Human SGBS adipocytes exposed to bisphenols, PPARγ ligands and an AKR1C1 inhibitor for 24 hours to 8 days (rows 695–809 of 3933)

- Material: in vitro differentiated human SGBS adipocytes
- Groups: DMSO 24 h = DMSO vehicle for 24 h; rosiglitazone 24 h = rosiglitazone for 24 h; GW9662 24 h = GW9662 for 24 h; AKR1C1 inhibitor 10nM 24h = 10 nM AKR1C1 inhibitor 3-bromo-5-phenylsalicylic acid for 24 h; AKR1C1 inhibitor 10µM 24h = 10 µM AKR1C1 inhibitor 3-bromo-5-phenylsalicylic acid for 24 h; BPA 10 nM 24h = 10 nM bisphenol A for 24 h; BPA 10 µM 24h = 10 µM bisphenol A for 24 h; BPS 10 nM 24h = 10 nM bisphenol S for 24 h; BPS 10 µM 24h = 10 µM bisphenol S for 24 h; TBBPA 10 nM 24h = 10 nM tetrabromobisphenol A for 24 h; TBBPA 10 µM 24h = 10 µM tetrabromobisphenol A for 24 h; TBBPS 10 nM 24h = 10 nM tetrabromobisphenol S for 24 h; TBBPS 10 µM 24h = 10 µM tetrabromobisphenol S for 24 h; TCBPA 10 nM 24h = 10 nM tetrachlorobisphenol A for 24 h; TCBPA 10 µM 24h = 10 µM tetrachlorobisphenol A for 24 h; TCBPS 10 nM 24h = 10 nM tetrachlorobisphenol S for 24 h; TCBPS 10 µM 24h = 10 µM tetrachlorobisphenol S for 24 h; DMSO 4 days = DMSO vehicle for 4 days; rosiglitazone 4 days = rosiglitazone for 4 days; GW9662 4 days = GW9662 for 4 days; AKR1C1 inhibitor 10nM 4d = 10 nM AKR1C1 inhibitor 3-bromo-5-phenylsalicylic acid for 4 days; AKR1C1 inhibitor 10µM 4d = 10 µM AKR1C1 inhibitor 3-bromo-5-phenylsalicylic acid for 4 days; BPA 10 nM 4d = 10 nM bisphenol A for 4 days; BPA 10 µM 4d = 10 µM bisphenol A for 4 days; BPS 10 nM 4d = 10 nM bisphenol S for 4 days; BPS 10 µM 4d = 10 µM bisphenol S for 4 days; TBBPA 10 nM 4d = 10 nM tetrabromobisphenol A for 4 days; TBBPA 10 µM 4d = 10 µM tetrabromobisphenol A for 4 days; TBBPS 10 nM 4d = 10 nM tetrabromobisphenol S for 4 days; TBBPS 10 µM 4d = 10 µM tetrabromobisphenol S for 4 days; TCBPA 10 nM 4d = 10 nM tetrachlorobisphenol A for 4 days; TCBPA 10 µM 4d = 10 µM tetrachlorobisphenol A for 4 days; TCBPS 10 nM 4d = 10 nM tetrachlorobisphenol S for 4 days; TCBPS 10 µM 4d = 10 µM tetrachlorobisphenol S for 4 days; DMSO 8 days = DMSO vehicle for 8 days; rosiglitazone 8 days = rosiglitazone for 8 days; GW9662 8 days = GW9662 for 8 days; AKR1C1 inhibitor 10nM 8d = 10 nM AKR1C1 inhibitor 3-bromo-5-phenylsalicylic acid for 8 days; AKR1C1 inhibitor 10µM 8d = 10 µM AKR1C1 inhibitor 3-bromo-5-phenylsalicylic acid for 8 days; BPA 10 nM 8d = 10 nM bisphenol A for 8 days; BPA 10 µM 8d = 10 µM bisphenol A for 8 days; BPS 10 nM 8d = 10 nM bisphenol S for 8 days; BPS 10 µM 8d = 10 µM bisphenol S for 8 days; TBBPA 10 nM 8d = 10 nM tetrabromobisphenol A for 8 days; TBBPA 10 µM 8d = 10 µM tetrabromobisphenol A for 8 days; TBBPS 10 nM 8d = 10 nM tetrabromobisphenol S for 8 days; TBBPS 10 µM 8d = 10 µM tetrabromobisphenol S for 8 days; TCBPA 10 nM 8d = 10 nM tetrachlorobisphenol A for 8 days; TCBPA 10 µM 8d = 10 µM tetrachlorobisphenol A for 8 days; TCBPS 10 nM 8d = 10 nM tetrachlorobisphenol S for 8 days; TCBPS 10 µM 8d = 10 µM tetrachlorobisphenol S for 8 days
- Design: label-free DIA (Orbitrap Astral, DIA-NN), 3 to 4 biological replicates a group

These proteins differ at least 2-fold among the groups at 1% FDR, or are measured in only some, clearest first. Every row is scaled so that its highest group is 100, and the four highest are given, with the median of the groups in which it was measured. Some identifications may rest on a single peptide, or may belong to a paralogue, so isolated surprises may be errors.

| symbol | accession | protein | levels |
| --- | --- | --- | --- |
| ENTPD6 | O75354 | Ectonucleoside triphosphate diphosphohydrolase 6 | TCBPS 10 µM 4d (100), rosiglitazone 4 days (100), TBBPS 10 µM 4d (99), AKR1C1 inhibitor 10µM 4d (98), median of 51 (81) |
| CPM | P14384 | Carboxypeptidase M | BPS 10 nM 8d (100), BPA 10 nM 8d (95), TBBPS 10 nM 8d (94), TCBPS 10 nM 8d (94), median of 51 (52) |
| MAP3K6 | O95382 | Mitogen-activated protein kinase kinase kinase 6 | TBBPS 10 nM 8d (100), TCBPA 10 nM 8d (99), BPA 10 nM 8d (99), BPA 10 nM 4d (96), median of 51 (84) |
| CEBPB | P17676 | CCAAT/enhancer-binding protein beta | TBBPS 10 nM 4d (100), TBBPS 10 nM 8d (99), DMSO 8 days (96), TCBPS 10 nM 4d (95), median of 51 (80) |
| TCIRG1 | Q13488 | V-type proton ATPase 116 kDa subunit a 3 | AKR1C1 inhibitor 10nM 24h (100), AKR1C1 inhibitor 10µM 24h (99), TBBPA 10 µM 8d (97), BPS 10 nM 8d (79), median of 51 (61) |
| STXBP6 | Q8NFX7 | Syntaxin-binding protein 6 | TBBPA 10 µM 8d (100), TCBPA 10 µM 8d (65), BPA 10 nM 8d (57), TCBPA 10 nM 8d (55), median of 51 (36) |
| C2CD2 | Q9Y426 | C2 domain-containing protein 2 | rosiglitazone 8 days (100), rosiglitazone 24 h (81), rosiglitazone 4 days (78), DMSO 24 h (74), median of 51 (59) |
| NRDC | O43847 | Nardilysin | BPS 10 µM 24h (100), TCBPA 10 µM 24h (99), TCBPS 10 nM 24h (98), BPS 10 µM 8d (98), median of 51 (90) |
| TIMP3 | P35625 | Metalloproteinase inhibitor 3 | AKR1C1 inhibitor 10nM 24h (100), AKR1C1 inhibitor 10µM 24h (80), TBBPA 10 µM 8d (59), BPS 10 nM 8d (58), median of 51 (42) |
| Mgu | P10746 | Uroporphyrinogen-III synthase | BPA 10 µM 24h (100), TBBPA 10 nM 24h (92), TBBPA 10 µM 24h (72), TCBPA 10 nM 24h (71), median of 51 (38) |
| PHKA1 | P46020 | Phosphorylase b kinase regulatory subunit alpha, skeletal muscle isoform | TBBPS 10 nM 8d (100), TCBPS 10 nM 8d (95), BPS 10 nM 8d (91), BPA 10 nM 8d (87), median of 51 (48) |
| ILVBL | A1L0T0 | 2-hydroxyacyl-CoA lyase 2 | rosiglitazone 8 days (100), TBBPA 10 µM 8d (69), rosiglitazone 24 h (63), DMSO 24 h (61), median of 51 (41) |
| LRIG1 | Q96JA1 | Leucine-rich repeats and immunoglobulin-like domains protein 1 | BPA 10 nM 8d (100), BPA 10 µM 8d (94), BPS 10 nM 8d (92), TCBPA 10 nM 4d (88), median of 51 (63) |
| GULP1 | Q9UBP9 | PTB domain-containing engulfment adapter protein 1 | TCBPA 10 µM 8d (100), TBBPA 10 µM 4d (76), TBBPA 10 µM 8d (69), TCBPA 10 µM 4d (67), median of 51 (41) |
| SH2D4A | Q9H788 | SH2 domain-containing protein 4A | TBBPA 10 µM 8d (100), TCBPA 10 µM 8d (99), rosiglitazone 8 days (87), TBBPA 10 µM 4d (83), median of 51 (46) |
| AIFM2 | Q9BRQ8 | Ferroptosis suppressor protein 1 | TBBPA 10 µM 8d (100), TCBPA 10 µM 8d (96), rosiglitazone 24 h (86), rosiglitazone 4 days (83), median of 51 (68) |
| TBC1D16 | Q8TBP0 | TBC1 domain family member 16 | DMSO 24 h (100), rosiglitazone 24 h (95), TCBPA 10 µM 24h (94), AKR1C1 inhibitor 10µM 8d (90), median of 51 (80) |
| THOC1 | Q96FV9 | THO complex subunit 1 | AKR1C1 inhibitor 10µM 24h (100), AKR1C1 inhibitor 10nM 24h (90), DMSO 24 h (50), TBBPS 10 µM 24h (47), median of 51 (28) |
| FLYWCH2 | Q96CP2 | FLYWCH family member 2 | DMSO 24 h (100), GW9662 24 h (95), rosiglitazone 24 h (89), rosiglitazone 8 days (84), median of 51 (63) |
| ACSL5 | Q9ULC5 | Long-chain-fatty-acid--CoA ligase 5 | BPS 10 µM 8d (100), TCBPA 10 nM 8d (89), rosiglitazone 8 days (87), TCBPS 10 nM 8d (87), median of 51 (68) |
| RAPGEF2 | Q9Y4G8 | Rap guanine nucleotide exchange factor 2 | TBBPA 10 µM 8d (100), TCBPA 10 µM 8d (88), TBBPA 10 µM 4d (74), TCBPA 10 µM 4d (74), median of 51 (52) |
| TENM4 | Q6N022 | Teneurin-4 | TCBPA 10 µM 8d (100), TBBPA 10 µM 4d (78), TCBPA 10 µM 4d (75), TBBPA 10 µM 8d (74), median of 51 (39) |
| CDK6 | Q00534 | Cyclin-dependent kinase 6 | TBBPS 10 µM 24h (100), BPS 10 nM 24h (96), TCBPS 10 nM 24h (95), BPS 10 µM 24h (94), median of 51 (77) |
| TTPAL | Q9BTX7 | Alpha-tocopherol transfer protein-like | TBBPS 10 nM 8d (100), TCBPS 10 nM 8d (98), TBBPA 10 nM 8d (91), BPA 10 nM 8d (90), median of 51 (53) |
| IREB2 | P48200 | Iron-responsive element-binding protein 2 | BPA 10 µM 8d (100), TBBPA 10 nM 8d (94), BPA 10 nM 8d (92), TBBPS 10 nM 8d (89), median of 51 (56) |
| KIAA1217 | Q5T5P2 | Sickle tail protein homolog | TBBPS 10 nM 8d (100), TCBPS 10 nM 8d (96), TBBPA 10 nM 8d (94), AKR1C1 inhibitor 10nM 8d (92), median of 51 (51) |
| TRIM22 | Q8IYM9 | E3 ubiquitin-protein ligase TRIM22 | TBBPA 10 µM 4d (100), TBBPA 10 µM 8d (97), TCBPA 10 µM 8d (95), BPA 10 nM 8d (89), median of 51 (67) |
| ALCAM | Q13740 | CD166 antigen | TBBPA 10 µM 8d (100), BPA 10 nM 8d (61), TCBPA 10 µM 8d (57), DMSO 8 days (56), median of 51 (47) |
| FAR1 | Q8WVX9 | Fatty acyl-CoA reductase 1 | rosiglitazone 8 days (100), BPA 10 µM 24h (98), BPS 10 µM 4d (85), rosiglitazone 4 days (84), median of 51 (54) |
| ANXA3 | P12429 | Annexin A3 | TBBPA 10 µM 8d (100), TCBPA 10 µM 8d (62), BPA 10 nM 8d (53), TCBPA 10 µM 4d (52), median of 51 (40) |
| CD47 | Q08722 | Leukocyte surface antigen CD47 | TBBPA 10 µM 8d (100), BPA 10 nM 8d (78), BPS 10 nM 8d (74), BPA 10 µM 8d (74), median of 51 (57) |
| CDH13 | P55290 | Cadherin-13 | TBBPA 10 µM 8d (100), TCBPA 10 µM 8d (60), AKR1C1 inhibitor 10nM 24h (55), BPS 10 nM 8d (52), median of 51 (40) |
| TFB1M | Q8WVM0 | Dimethyladenosine transferase 1, mitochondrial | AKR1C1 inhibitor 10µM 8d (100), TCBPS 10 µM 8d (93), AKR1C1 inhibitor 10nM 8d (93), BPS 10 nM 8d (92), median of 51 (79) |
| CNNM4 | Q6P4Q7 | Metal transporter CNNM4 | TBBPA 10 µM 8d (100), TCBPA 10 µM 8d (47), TCBPA 10 µM 4d (32), BPA 10 nM 4d (26), median of 51 (21) |
| DMGDH | Q9UI17 | Dimethylglycine dehydrogenase, mitochondrial | DMSO 24 h (100), TBBPA 10 µM 8d (87), TCBPA 10 µM 8d (80), rosiglitazone 24 h (68), median of 51 (48) |
| ITPRIP | Q8IWB1 | Inositol 1,4,5-trisphosphate receptor-interacting protein | TBBPA 10 µM 8d (100), TCBPA 10 µM 8d (68), TCBPA 10 nM 24h (51), TCBPA 10 µM 4d (49), median of 51 (32) |
| GPC6 | Q9Y625 | Glypican-6 | BPS 10 nM 8d (100), TBBPS 10 nM 8d (89), BPS 10 nM 4d (87), BPA 10 nM 8d (86), median of 51 (52) |
| P3H4 | Q92791 | Endoplasmic reticulum protein SC65 | DMSO 24 h (100), TBBPA 10 µM 24h (97), AKR1C1 inhibitor 10nM 24h (94), TCBPA 10 µM 4d (93), median of 51 (73) |
| SERPINB8 | P50452 | Serpin B8 | TBBPA 10 µM 8d (100), TCBPA 10 µM 8d (68), TBBPA 10 µM 4d (56), TCBPA 10 µM 4d (52), median of 51 (41) |
| ERP29 | P30040 | Endoplasmic reticulum resident protein 29 | TBBPS 10 µM 8d (100), TCBPS 10 µM 8d (93), TBBPS 10 µM 4d (91), TCBPS 10 µM 24h (90), median of 51 (67) |
| SYNGR2 | O43760 | Synaptogyrin-2 | TBBPA 10 µM 8d (100), TBBPS 10 µM 8d (82), TBBPS 10 µM 4d (81), TCBPS 10 µM 4d (75), median of 51 (54) |
| SLC29A1 | Q99808 | Equilibrative nucleoside transporter 1 | TCBPS 10 nM 24h (100), AKR1C1 inhibitor 10nM 24h (99), TBBPA 10 nM 24h (94), GW9662 24 h (94), median of 51 (69) |
| MYMX | A0A1B0GTQ4 | Protein myomixer | AKR1C1 inhibitor 10µM 24h (100), AKR1C1 inhibitor 10µM 8d (93), TBBPA 10 nM 24h (92), TCBPS 10 µM 8d (89), median of 51 (50) |
| MFGE8 | Q08431 | Lactadherin | TBBPA 10 µM 8d (100), BPA 10 nM 8d (74), BPS 10 nM 8d (74), AKR1C1 inhibitor 10nM 8d (66), median of 51 (45) |
| CRIP2 | P52943 | Cysteine-rich protein 2 | TBBPA 10 µM 8d (100), DMSO 8 days (75), DMSO 24 h (75), BPA 10 nM 8d (71), median of 51 (55) |
| MRPL11 | Q9Y3B7 | Large ribosomal subunit protein uL11m | rosiglitazone 8 days (100), TCBPA 10 µM 4d (99), TBBPS 10 µM 4d (98), AKR1C1 inhibitor 10µM 4d (96), median of 51 (86) |
| NSMAF | Q92636 | Protein FAN | TBBPA 10 µM 8d (100), TCBPA 10 µM 8d (91), TBBPA 10 µM 4d (67), TCBPA 10 µM 4d (60), median of 51 (44) |
| SLC35F6 | Q8N357 | Solute carrier family 35 member F6 | TBBPA 10 µM 8d (100), TCBPA 10 µM 8d (76), TBBPA 10 µM 4d (66), TCBPA 10 µM 4d (64), median of 51 (43) |
| UBAP2 | Q5T6F2 | Ubiquitin-associated protein 2 | rosiglitazone 8 days (100), rosiglitazone 4 days (98), TBBPS 10 µM 4d (95), rosiglitazone 24 h (93), median of 51 (74) |
| SEC61B | P60468 | Protein transport protein Sec61 subunit beta | TBBPA 10 µM 8d (100), DMSO 24 h (50), TCBPA 10 µM 8d (48), TBBPA 10 µM 4d (42), median of 51 (30) |
| PLPP1 | O14494 | Phospholipid phosphatase 1 | BPS 10 nM 8d (100), BPA 10 µM 8d (100), BPA 10 nM 8d (98), TBBPA 10 nM 8d (90), median of 51 (65) |
| TMEM63B | Q5T3F8 | Mechanosensitive cation channel TMEM63B | TBBPS 10 µM 4d (100), BPS 10 nM 4d (95), AKR1C1 inhibitor 10µM 24h (94), TCBPS 10 nM 4d (93), median of 51 (86) |
| DDR2 | Q16832 | Discoidin domain-containing receptor 2 | TBBPA 10 µM 8d (100), TCBPA 10 µM 8d (64), TBBPA 10 µM 4d (50), TCBPA 10 µM 4d (50), median of 51 (42) |
| UPP1 | Q16831 | Uridine phosphorylase 1 | BPS 10 nM 8d (100), BPA 10 nM 8d (96), BPA 10 µM 8d (94), DMSO 8 days (94), median of 51 (57) |
| FAP | Q12884 | Prolyl endopeptidase FAP | TBBPA 10 µM 8d (100), TCBPA 10 nM 24h (76), TBBPA 10 µM 24h (75), TCBPA 10 µM 24h (75), median of 51 (62) |
| MCM2 | P49736 | DNA replication licensing factor MCM2 | BPA 10 nM 8d (100), TCBPA 10 nM 8d (93), TBBPA 10 nM 8d (89), TBBPS 10 nM 8d (88), median of 50 (71) |
| RRS1 | Q15050 | Ribosome biogenesis regulatory protein homolog | AKR1C1 inhibitor 10nM 24h (100), AKR1C1 inhibitor 10µM 24h (96), TBBPA 10 µM 8d (56), TBBPS 10 µM 24h (46), median of 51 (32) |
| MRPS11 | P82912 | Small ribosomal subunit protein uS11m | rosiglitazone 8 days (100), DMSO 24 h (96), rosiglitazone 24 h (94), rosiglitazone 4 days (89), median of 51 (59) |
| TIMM13 | Q9Y5L4 | Mitochondrial import inner membrane translocase subunit Tim13 | TBBPS 10 µM 8d (100), TCBPS 10 µM 4d (91), TBBPS 10 µM 4d (88), TCBPS 10 µM 24h (82), median of 51 (54) |
| CES2 | O00748 | Cocaine esterase | rosiglitazone 8 days (100), TCBPS 10 µM 8d (77), TBBPS 10 µM 8d (74), BPS 10 µM 8d (61), median of 51 (41) |
| RRP7A | Q9Y3A4 | Ribosomal RNA-processing protein 7 homolog A | rosiglitazone 24 h (100), DMSO 24 h (91), AKR1C1 inhibitor 10µM 24h (84), AKR1C1 inhibitor 10nM 24h (82), median of 51 (43) |
| RCN1 | Q15293 | Reticulocalbin-1 | TBBPS 10 µM 24h (100), TCBPS 10 nM 24h (100), TCBPS 10 µM 4d (98), BPS 10 µM 24h (96), median of 51 (69) |
| EPB41L1 | Q9H4G0 | Band 4.1-like protein 1 | BPA 10 nM 8d (100), DMSO 8 days (99), BPS 10 nM 8d (94), TCBPS 10 nM 8d (93), median of 51 (52) |
| RPF2 | Q9H7B2 | Ribosome production factor 2 homolog | AKR1C1 inhibitor 10µM 24h (100), AKR1C1 inhibitor 10nM 24h (98), TBBPA 10 µM 8d (58), TBBPS 10 µM 24h (50), median of 51 (31) |
| WASHC3 | Q9Y3C0 | WASH complex subunit 3 | BPS 10 nM 8d (100), TCBPS 10 nM 8d (89), TCBPA 10 nM 8d (83), BPA 10 nM 8d (81), median of 51 (55) |
| AKAP5 | P24588 | A-kinase anchor protein 5 | TBBPS 10 µM 4d (100), TBBPS 10 µM 8d (88), TCBPS 10 µM 4d (84), TBBPS 10 µM 24h (81), median of 51 (58) |
| SLC2A3 | P11169 | Solute carrier family 2, facilitated glucose transporter member 3 | TBBPA 10 µM 8d (100), rosiglitazone 24 h (58), TCBPA 10 µM 8d (49), TBBPA 10 µM 4d (42), median of 51 (23) |
| OCIAD2 | Q56VL3 | OCIA domain-containing protein 2 | BPA 10 µM 8d (100), BPS 10 µM 8d (98), rosiglitazone 8 days (98), TBBPA 10 nM 8d (97), median of 51 (60) |
| BLTP3A | Q6BDS2 | Bridge-like lipid transfer protein family member 3A | rosiglitazone 8 days (100), TBBPS 10 µM 8d (89), TBBPS 10 µM 4d (88), rosiglitazone 4 days (87), median of 51 (65) |
| TMEM47 | Q9BQJ4 | Transmembrane protein 47 | TBBPA 10 µM 8d (100), TCBPA 10 µM 8d (52), TBBPA 10 µM 4d (47), TCBPA 10 µM 4d (42), median of 51 (27) |
| GASK1B | Q6UWH4 | Golgi-associated kinase 1B | BPA 10 nM 4d (100), BPA 10 µM 8d (100), TBBPS 10 nM 4d (92), BPS 10 nM 8d (92), median of 51 (64) |
| GNL3 | Q9BVP2 | Guanine nucleotide-binding protein-like 3 | TBBPA 10 µM 8d (100), TCBPA 10 µM 8d (69), TBBPA 10 µM 4d (64), TCBPA 10 µM 4d (58), median of 51 (39) |
| MRPL17 | Q9NRX2 | Large ribosomal subunit protein bL17m | AKR1C1 inhibitor 10µM 8d (100), TCBPS 10 µM 8d (95), TBBPS 10 µM 8d (92), TBBPS 10 nM 4d (92), median of 51 (83) |
| GADD45GIP1 | Q8TAE8 | Large ribosomal subunit protein mL64 | rosiglitazone 4 days (100), BPS 10 µM 4d (95), TBBPA 10 nM 4d (93), BPA 10 µM 4d (92), median of 51 (81) |
| SEC61A1 | P61619 | Protein transport protein Sec61 subunit alpha isoform 1 | TBBPA 10 µM 8d (100), TCBPA 10 µM 8d (58), TBBPA 10 µM 4d (58), TCBPA 10 µM 4d (51), median of 51 (39) |
| COL5A1 | P20908 | Collagen alpha-1(V) chain | DMSO 24 h (100), AKR1C1 inhibitor 10nM 24h (100), GW9662 24 h (95), BPA 10 µM 8d (92), median of 51 (82) |
| MSMO1 | Q15800 | Methylsterol monooxygenase 1 | TCBPS 10 µM 24h (100), TBBPS 10 nM 24h (92), TCBPS 10 µM 8d (91), TBBPS 10 µM 24h (88), median of 51 (72) |
| FHL1 | Q13642 | Four and a half LIM domains protein 1 | rosiglitazone 8 days (100), rosiglitazone 4 days (81), rosiglitazone 24 h (70), TBBPS 10 µM 4d (68), median of 51 (49) |
| PDP2 | Q9P2J9 | [Pyruvate dehydrogenase [acetyl-transferring]]-phosphatase 2, mitochondrial | rosiglitazone 8 days (100), TBBPS 10 µM 8d (97), TCBPS 10 µM 8d (85), TBBPS 10 µM 4d (84), median of 51 (61) |
| SPRY1 | O43609 | Protein sprouty homolog 1 | rosiglitazone 24 h (100), rosiglitazone 8 days (98), rosiglitazone 4 days (86), TBBPS 10 µM 24h (71), median of 51 (56) |
| TSPAN15 | O95858 | Tetraspanin-15 | TBBPA 10 µM 8d (100), TBBPA 10 µM 4d (73), rosiglitazone 4 days (62), rosiglitazone 24 h (62), median of 51 (47) |
| P3H3 | Q8IVL6 | Prolyl 3-hydroxylase 3 | AKR1C1 inhibitor 10nM 24h (100), DMSO 24 h (100), GW9662 24 h (93), BPA 10 nM 24h (89), median of 51 (67) |
| SEC63 | Q9UGP8 | Translocation protein SEC63 homolog | TBBPA 10 µM 8d (100), TBBPA 10 µM 4d (61), TCBPA 10 µM 8d (59), TCBPA 10 µM 4d (51), median of 51 (42) |
| PANK2 | Q9BZ23 | Pantothenate kinase 2, mitochondrial | AKR1C1 inhibitor 10µM 8d (100), AKR1C1 inhibitor 10µM 4d (98), TCBPS 10 µM 8d (97), BPS 10 µM 8d (92), median of 51 (76) |
| GFPT1 | Q06210 | Glutamine--fructose-6-phosphate aminotransferase [isomerizing] 1 | TBBPA 10 µM 8d (100), TBBPA 10 µM 4d (91), TCBPA 10 µM 8d (89), rosiglitazone 4 days (77), median of 51 (58) |
| TRA2B | P62995 | Transformer-2 protein homolog beta | DMSO 24 h (100), TBBPS 10 µM 24h (94), AKR1C1 inhibitor 10µM 24h (93), TBBPS 10 nM 24h (85), median of 51 (45) |
| SH3BP4 | Q9P0V3 | SH3 domain-binding protein 4 | TBBPA 10 µM 8d (100), TCBPA 10 µM 8d (88), TBBPA 10 µM 4d (76), TCBPA 10 µM 4d (72), median of 51 (49) |
| HCAR2 | Q8TDS4 | Hydroxycarboxylic acid receptor 2 | rosiglitazone 8 days (100), TBBPS 10 µM 8d (90), rosiglitazone 24 h (72), TBBPS 10 µM 4d (65), median of 51 (39) |
| DERL1 | Q9BUN8 | Derlin-1 | TBBPA 10 µM 8d (100), TCBPA 10 µM 8d (63), AKR1C1 inhibitor 10µM 8d (54), TBBPA 10 µM 4d (54), median of 51 (39) |
| LGMN | Q99538 | Legumain | AKR1C1 inhibitor 10nM 24h (100), GW9662 24 h (97), AKR1C1 inhibitor 10µM 24h (94), GW9662 8 days (92), median of 51 (73) |
| PPP1R18 | Q6NYC8 | Phostensin | TBBPA 10 µM 8d (100), TCBPA 10 µM 8d (77), TCBPA 10 µM 4d (67), DMSO 8 days (65), median of 51 (52) |
| LAMTOR1 | Q6IAA8 | Ragulator complex protein LAMTOR1 | TBBPA 10 µM 8d (100), TCBPA 10 µM 8d (74), BPS 10 nM 8d (64), TCBPA 10 µM 4d (61), median of 51 (40) |
| SERPINA3 | P01011 | Alpha-1-antichymotrypsin | BPA 10 nM 8d (100), TBBPA 10 nM 8d (84), BPA 10 µM 4d (83), TCBPA 10 nM 8d (80), median of 46 (29) |
| PFN3 | P60673 | Profilin-3 | BPS 10 µM 24h (100), BPA 10 µM 24h (98), TCBPS 10 nM 24h (91), BPS 10 nM 24h (90), median of 51 (78) |
| RAB32 | Q13637 | Ras-related protein Rab-32 | TBBPA 10 µM 8d (100), TCBPA 10 µM 8d (85), TCBPA 10 µM 4d (64), TBBPA 10 µM 4d (60), median of 51 (42) |
| SLC25A16 | P16260 | Solute carrier family 25 member 16 | rosiglitazone 8 days (100), TBBPS 10 µM 8d (88), rosiglitazone 4 days (87), TBBPS 10 µM 4d (84), median of 51 (70) |
| ITPA | Q9BY32 | Inosine triphosphate pyrophosphatase | rosiglitazone 8 days (100), BPA 10 µM 24h (97), rosiglitazone 24 h (94), TCBPS 10 µM 4d (88), median of 51 (69) |
| FABP4 | P15090 | Fatty acid-binding protein, adipocyte | rosiglitazone 8 days (100), rosiglitazone 24 h (88), DMSO 24 h (86), GW9662 24 h (68), median of 51 (40) |
| CCDC9B | Q6ZUT6 | Coiled-coil domain-containing protein 9B | AKR1C1 inhibitor 10nM 8d (100), GW9662 8 days (98), DMSO 8 days (97), BPA 10 nM 8d (95), median of 51 (56) |
| NCOR2 | Q9Y618 | Nuclear receptor corepressor 2 | AKR1C1 inhibitor 10nM 4d (100), TBBPS 10 nM 8d (99), TBBPA 10 nM 4d (98), TBBPS 10 nM 4d (98), median of 51 (84) |
| BNIP3 | Q12983 | BCL2/adenovirus E1B 19 kDa protein-interacting protein 3 | TBBPS 10 µM 8d (100), TBBPS 10 µM 4d (97), rosiglitazone 24 h (95), TBBPS 10 µM 24h (94), median of 51 (66) |
| NGRN | Q9NPE2 | Neugrin | rosiglitazone 4 days (100), TBBPS 10 µM 4d (99), TBBPS 10 µM 8d (94), rosiglitazone 8 days (93), median of 51 (72) |
| SERPINB7 | O75635 | Serpin B7 | BPA 10 nM 24h (100), BPA 10 µM 24h (54), TBBPA 10 nM 24h (41), TCBPA 10 nM 24h (28), median of 51 (15) |
| PTER | Q96BW5 | N-acetyltaurine hydrolase | TCBPA 10 µM 8d (100), TBBPA 10 µM 8d (97), TBBPA 10 µM 4d (69), TCBPA 10 µM 4d (67), median of 51 (40) |
| LARP4 | Q71RC2 | La-related protein 4 | rosiglitazone 8 days (100), rosiglitazone 4 days (91), rosiglitazone 24 h (90), TBBPS 10 µM 24h (83), median of 51 (60) |
| FBN2 | P35556 | Fibrillin-2 | TBBPA 10 µM 8d (100), TCBPA 10 µM 8d (37), TCBPA 10 µM 4d (34), TBBPA 10 µM 4d (32), median of 51 (23) |
| TTYH3 | Q9C0H2 | Protein tweety homolog 3 | BPA 10 nM 4d (100), BPS 10 nM 4d (96), TBBPA 10 nM 8d (95), TBBPS 10 nM 8d (94), median of 51 (70) |
| OMA1 | Q96E52 | Metalloendopeptidase OMA1, mitochondrial | BPA 10 µM 8d (100), BPS 10 µM 8d (97), GW9662 8 days (93), TBBPA 10 nM 8d (92), median of 51 (66) |
| NDUFAF3 | Q9BU61 | NADH dehydrogenase [ubiquinone] 1 alpha subcomplex assembly factor 3 | TBBPA 10 µM 24h (100), BPA 10 µM 24h (100), TCBPA 10 nM 24h (98), DMSO 24 h (98), median of 51 (64) |
| TXLNG | Q9NUQ3 | Gamma-taxilin | rosiglitazone 24 h (100), TBBPS 10 µM 24h (95), rosiglitazone 8 days (94), rosiglitazone 4 days (92), median of 51 (61) |
| MRPL20 | Q9BYC9 | Large ribosomal subunit protein bL20m | TCBPS 10 µM 8d (100), rosiglitazone 4 days (99), AKR1C1 inhibitor 10µM 8d (95), TBBPS 10 nM 4d (95), median of 51 (84) |
| OSTC | Q9NRP0 | Oligosaccharyltransferase complex subunit OSTC | TBBPA 10 µM 8d (100), TCBPA 10 µM 8d (66), TBBPA 10 µM 4d (54), TCBPA 10 µM 4d (47), median of 51 (35) |
| ECM1 | Q16610 | Extracellular matrix protein 1 | TCBPA 10 µM 4d (100), TCBPA 10 µM 8d (96), TBBPA 10 µM 8d (83), TBBPA 10 µM 4d (63), median of 51 (35) |
| MFSD9 | Q8NBP5 | Major facilitator superfamily domain-containing protein 9 | rosiglitazone 8 days (100), DMSO 24 h (85), rosiglitazone 24 h (80), rosiglitazone 4 days (76), median of 51 (53) |
| IAH1 | Q2TAA2 | Isoamyl acetate-hydrolyzing esterase 1 homolog | TBBPS 10 µM 4d (100), TCBPS 10 µM 4d (90), BPS 10 µM 4d (90), TBBPS 10 µM 8d (84), median of 51 (65) |